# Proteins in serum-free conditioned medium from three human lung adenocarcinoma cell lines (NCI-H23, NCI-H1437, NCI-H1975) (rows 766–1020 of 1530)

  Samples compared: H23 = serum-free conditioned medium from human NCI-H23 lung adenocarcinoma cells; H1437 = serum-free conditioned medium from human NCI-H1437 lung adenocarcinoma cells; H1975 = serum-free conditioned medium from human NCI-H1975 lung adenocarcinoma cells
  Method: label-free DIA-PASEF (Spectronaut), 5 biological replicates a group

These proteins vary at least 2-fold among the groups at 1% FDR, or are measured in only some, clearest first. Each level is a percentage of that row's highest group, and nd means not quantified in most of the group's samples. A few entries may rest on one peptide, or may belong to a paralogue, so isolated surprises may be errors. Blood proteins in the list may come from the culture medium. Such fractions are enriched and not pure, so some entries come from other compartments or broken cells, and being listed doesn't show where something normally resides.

| gene | H23 | H1437 | H1975 |
| --- | --- | --- | --- |
| RAP2B | 29 | 43 | 100 |
| AK1 | 41 | 80 | 100 |
| BRIX1 | 100 | 41 | 22 |
| APP | 20 | 100 | 78 |
| QTRT1 | 86 | 36 | 100 |
| DNASE2 | 23 | 91 | 100 |
| ADAM9 | 18 | 64 | 100 |
| MAPRE1 | 100 | 41 | 48 |
| DNAJC3 | 28 | 100 | 54 |
| ABLIM1 | 33 | 92 | 100 |
| SYNGR2 | 58 | 100 | 26 |
| UBAC1 | 26 | 77 | 100 |
| PYGL | 100 | 33 | 76 |
| SEMA6B | 100 | 23 | 74 |
| SF3A3 | 100 | 37 | 57 |
| BCR | 66 | 28 | 100 |
| STC2 | 24 | 88 | 100 |
| AIF1L | 80 | 100 | 34 |
| DCPS | 100 | 81 | 36 |
| TRMT1 | 42 | 26 | 100 |
| VPS4A | 31 | 100 | 61 |
| EFNB1 | 100 | 37 | 38 |
| HEBP1 | 100 | 46 | 43 |
| ARHGEF18 | 61 | 27 | 100 |
| MLKL | 30 | 86 | 100 |
| PDCD5 | 100 | 34 | 49 |
| UFC1 | 100 | 35 | 59 |
| AKAP8L | 100 | 34 | 33 |
| SMCHD1 | 100 | 42 | 30 |
| MANBA | 19 | 100 | 85 |
| PITPNA | 100 | 34 | 83 |
| ETFB | 29 | 100 | 35 |
| RCCD1 | 34 | 100 | 17 |
| GPRC5C | 24 | 100 | 24 |
| PRKAR1A | 49 | 37 | 100 |
| RALB | 34 | 64 | 100 |
| IL18 | 20 | 100 | 45 |
| P4HA2 | 25 | 100 | 89 |
| FABP6 | nd | 100 | 31 |
| PRDX1 | 80 | 100 | 42 |
| GNB2 | 33 | 25 | 100 |
| NCOA5 | 100 | 34 | 53 |
| ACY1 | 56 | 100 | 38 |
| NECTIN4 | nd | 100 | 37 |
| RANGRF | 34 | 92 | 100 |
| NUMA1 | 100 | 56 | 32 |
| CTPS1 | 100 | 47 | 42 |
| SART3 | 100 | 37 | 37 |
| PLAA | 39 | 100 | 64 |
| CCN1 | 72 | 27 | 100 |
| WWTR1 | 60 | 31 | 100 |
| CNN3 | 41 | 75 | 100 |
| SLC2A1 | 31 | 59 | 100 |
| NOP2 | 100 | 24 | 33 |
| CARS1 | 100 | 38 | 56 |
| MEAK7 | 30 | 67 | 100 |
| SERF2 | 27 | 100 | 84 |
| PCBD1 | 56 | 100 | 42 |
| ZC3HAV1 | 37 | 57 | 100 |
| CTNNBL1 | 100 | 34 | 62 |
| CDK5 | 100 | 34 | 61 |
| FLOT1 | 79 | 100 | 34 |
| MRC2 | 100 | 27 | 60 |
| FUBP1 | 100 | 73 | 38 |
| IWS1 | 100 | 32 | 47 |
| TCEA1 | 100 | 38 | 57 |
| UBE4A | 36 | 100 | 36 |
| PFN1 | 100 | 38 | 74 |
| PEX19 | 100 | 37 | 47 |
| ITGB5 | 22 | 100 | 37 |
| TAX1BP3 | 67 | 35 | 100 |
| MIA3 | 26 | 100 | 34 |
| MAN1A2 | 21 | 100 | 28 |
| LDHB | 100 | 37 | 36 |
| OCLN | 30 | 81 | 100 |
| GTF2F2 | 100 | 31 | 54 |
| PAPSS2 | 100 | 78 | 36 |
| PGF | 24 | nd | 100 |
| CRABP2 | 40 | 100 | 92 |
| PPA2 | 40 | 100 | 33 |
| PROCR | 100 | 23 | 87 |
| ADD3 | 38 | nd | 100 |
| ERC1 | 100 | 46 | 32 |
| SUCLG2 | 35 | 100 | 56 |
| RACGAP1 | 20 | 100 | 59 |
| TJP2 | nd | 43 | 100 |
| CUX1 | 30 | 100 | 54 |
| SFSWAP | 100 | 36 | 48 |
| EMG1 | 100 | 39 | 36 |
| DDR1 | 38 | 100 | 34 |
| GATAD2A | 50 | 32 | 100 |
| PAK2 | 86 | 43 | 100 |
| NUDC | 100 | 40 | 51 |
| NMES1 | 100 | 19 | nd |
| IMPA2 | 34 | 100 | 70 |
| VCL | 100 | 42 | 88 |
| SORL1 | 24 | 96 | 100 |
| IFITM3 | 22 | 22 | 100 |
| PRDX4 | 34 | 100 | 39 |
| MYDGF | 71 | 100 | 28 |
| MTMR2 | 36 | 100 | 30 |
| RBBP4 | 100 | 40 | 44 |
| CEACAM5 | nd | 100 | 29 |
| CBR1 | 37 | 100 | 44 |
| MVD | 41 | 100 | 95 |
| PDLIM7 | 45 | 35 | 100 |
| ITGA2 | 91 | 34 | 100 |
| CAP2 | 100 | 23 | 31 |
| VPS11 | 26 | 100 | 57 |
| PPP1R12C | 34 | 46 | 100 |
| GATAD2B | 100 | 59 | 33 |
| DHX40 | 100 | nd | 23 |
| PDCD4 | 35 | 100 | 69 |
| LMNA | 82 | 32 | 100 |
| TWF2 | 100 | 41 | 96 |
| GLUL | 36 | 100 | 35 |
| RAD1 | 100 | 34 | 37 |
| FAM177A1 | 33 | 100 | 31 |
| HMGA2 | 100 | nd | 23 |
| GSN | 100 | 38 | 99 |
| RNF213 | 39 | 100 | 76 |
| TXN2 | 100 | 62 | 23 |
| GNL1 | 100 | 31 | 61 |
| PITPNB | 49 | 38 | 100 |
| RPN1 | 33 | 100 | 78 |
| FKBP2 | 92 | 100 | 30 |
| CTSV | 22 | 88 | 100 |
| ADGRG1 | nd | 100 | 36 |
| FLVCR1 | 36 | 100 | 53 |
| WFS1 | 100 | 30 | 26 |
| GOLGA2 | 25 | 100 | 52 |
| SLC12A2 | 39 | 100 | 34 |
| VPS26B | 36 | 100 | 38 |
| TWF1 | 92 | 44 | 100 |
| METTL1 | 100 | 35 | 91 |
| ERVMER34-1 | 30 | 100 | nd |
| ECPAS | 38 | 100 | 73 |
| ZCCHC8 | 100 | 31 | 49 |
| FDX1 | 30 | 100 | 26 |
| GBP1 | nd | 26 | 100 |
| CD47 | 23 | 57 | 100 |
| IDS | 22 | 43 | 100 |
| AIP | 100 | 38 | 66 |
| TPM3 | 100 | 66 | 37 |
| PNPO | 43 | 76 | 100 |
| ERBB2 | 32 | 100 | 93 |
| BCL7B | nd | 22 | 100 |
| CDKN2AIPNL | 100 | 28 | 36 |
| CPOX | 81 | 31 | 100 |
| CDCP1 | 27 | 75 | 100 |
| LRPAP1 | 56 | 100 | 31 |
| RAB6A | 79 | 100 | 38 |
| TTC9 | nd | 100 | 28 |
| SUPT5H | 100 | 36 | 33 |
| ENPP2 | 31 | 100 | 22 |
| RAPH1 | 41 | 100 | 45 |
| PACSIN2 | 44 | 85 | 100 |
| MEGF9 | nd | 100 | 26 |
| ACOT7 | 100 | 54 | 44 |
| CCDC12 | 100 | 25 | 55 |
| ILF2 | 100 | 45 | 47 |
| BRAT1 | 35 | nd | 100 |
| NCS1 | 26 | 56 | 100 |
| TRA2A | 100 | 28 | 56 |
| COASY | 30 | 100 | 68 |
| PARP1 | 100 | 45 | 41 |
| SLC4A2 | 100 | 31 | 74 |
| PDIA6 | 95 | 100 | 38 |
| AGFG1 | 100 | 72 | 41 |
| SUCLG1 | 30 | 100 | 42 |
| PRMT1 | 100 | 44 | 76 |
| ACACA | 40 | 97 | 100 |
| ARFIP1 | 41 | 100 | 78 |
| ARPC5 | 100 | 44 | 62 |
| MINPP1 | 32 | 100 | 69 |
| LCP1 | 25 | 65 | 100 |
| RAB13 | 27 | 100 | 37 |
| ABHD14B | 44 | 100 | 62 |
| S100A6 | 41 | 100 | 71 |
| BLVRA | 41 | 87 | 100 |
| MICAL1 | 26 | nd | 100 |
| KRT8 | 100 | 38 | 48 |
| GALE | 39 | 64 | 100 |
| PLCD3 | 35 | 28 | 100 |
| MPG | 29 | 100 | 67 |
| VASP | 100 | 47 | 42 |
| PTER | 100 | 99 | 36 |
| NPEPPS | 79 | 42 | 100 |
| HSD17B4 | 60 | 100 | 34 |
| PKM | 43 | 100 | 76 |
| TBL1X | 40 | 100 | 91 |
| RPA1 | 100 | 42 | 54 |
| VAMP8 | 40 | 91 | 100 |
| EIF4H | 37 | 49 | 100 |
| SHC1 | 100 | 97 | 42 |
| KLK6 | nd | 100 | 41 |
| SELENBP1 | nd | 100 | 37 |
| IDE | 44 | 100 | 71 |
| ARPC1A | 55 | 40 | 100 |
| PAFAH1B1 | 100 | 41 | 54 |
| OAS3 | 35 | 100 | 72 |
| SERPINH1 | 100 | 72 | 39 |
| GTF2F1 | 100 | 29 | 33 |
| BPNT1 | 38 | 58 | 100 |
| C5orf22 | 100 | 40 | 62 |
| ARHGAP18 | 30 | 42 | 100 |
| TMEM106B | 52 | 34 | 100 |
| PRPSAP1 | 30 | 100 | 68 |
| VAPA | 78 | 100 | 44 |
| FTL | 89 | 100 | 39 |
| PDCL3 | 100 | 50 | 37 |
| NUDT3 | 100 | 44 | 61 |
| ST14 | nd | 100 | 34 |
| KHDRBS1 | 100 | 49 | 39 |
| UBA5 | 35 | 100 | 79 |
| PURB | 66 | 41 | 100 |
| PLAT | nd | 46 | 100 |
| MPZL2 | nd | 100 | 38 |
| ARHGEF2 | 100 | 31 | 78 |
| CRELD1 | 27 | 100 | 28 |
| DUSP12 | 100 | 30 | 30 |
| COMMD8 | 100 | nd | 29 |
| NIP7 | 100 | 30 | 31 |
| AXL | 24 | nd | 100 |
| PAAF1 | 100 | 52 | 27 |
| EIF6 | 100 | 43 | 81 |
| RPA2 | 100 | 39 | 50 |
| TGOLN2 | 100 | 29 | 55 |
| SAE1 | 100 | 40 | 53 |
| LSM2 | 100 | 38 | 42 |
| PAICS | 100 | 43 | 40 |
| GDI1 | 100 | 56 | 44 |
| PSMB8 | 38 | 36 | 100 |
| CDH11 | 100 | 32 | 33 |
| CYB5R3 | 40 | 100 | 87 |
| PMVK | 30 | 100 | 65 |
| PYCR1 | 60 | 100 | 30 |
| CKAP4 | 44 | 100 | 81 |
| TYMP | 40 | 100 | 51 |
| ARMC1 | 38 | 45 | 100 |
| ACTN4 | 50 | 49 | 100 |
| POLR2D | 100 | 29 | 40 |
| RSU1 | 100 | 48 | 40 |
| CD81 | 24 | 100 | 88 |
| EPN2 | 100 | 34 | 57 |
| ACTN1 | 100 | 47 | 91 |
| TOP2A | 100 | 37 | 46 |
| SEC23B | 42 | 100 | 81 |
| STX7 | 100 | 42 | 86 |
| SLC25A5 | 31 | 100 | 60 |
| LLGL2 | 33 | 100 | 51 |
| PLCB3 | 90 | 47 | 100 |
| MID1 | 37 | 84 | 100 |
| SERPINA3 | 31 | 70 | 100 |
| TMBIM1 | 30 | 43 | 100 |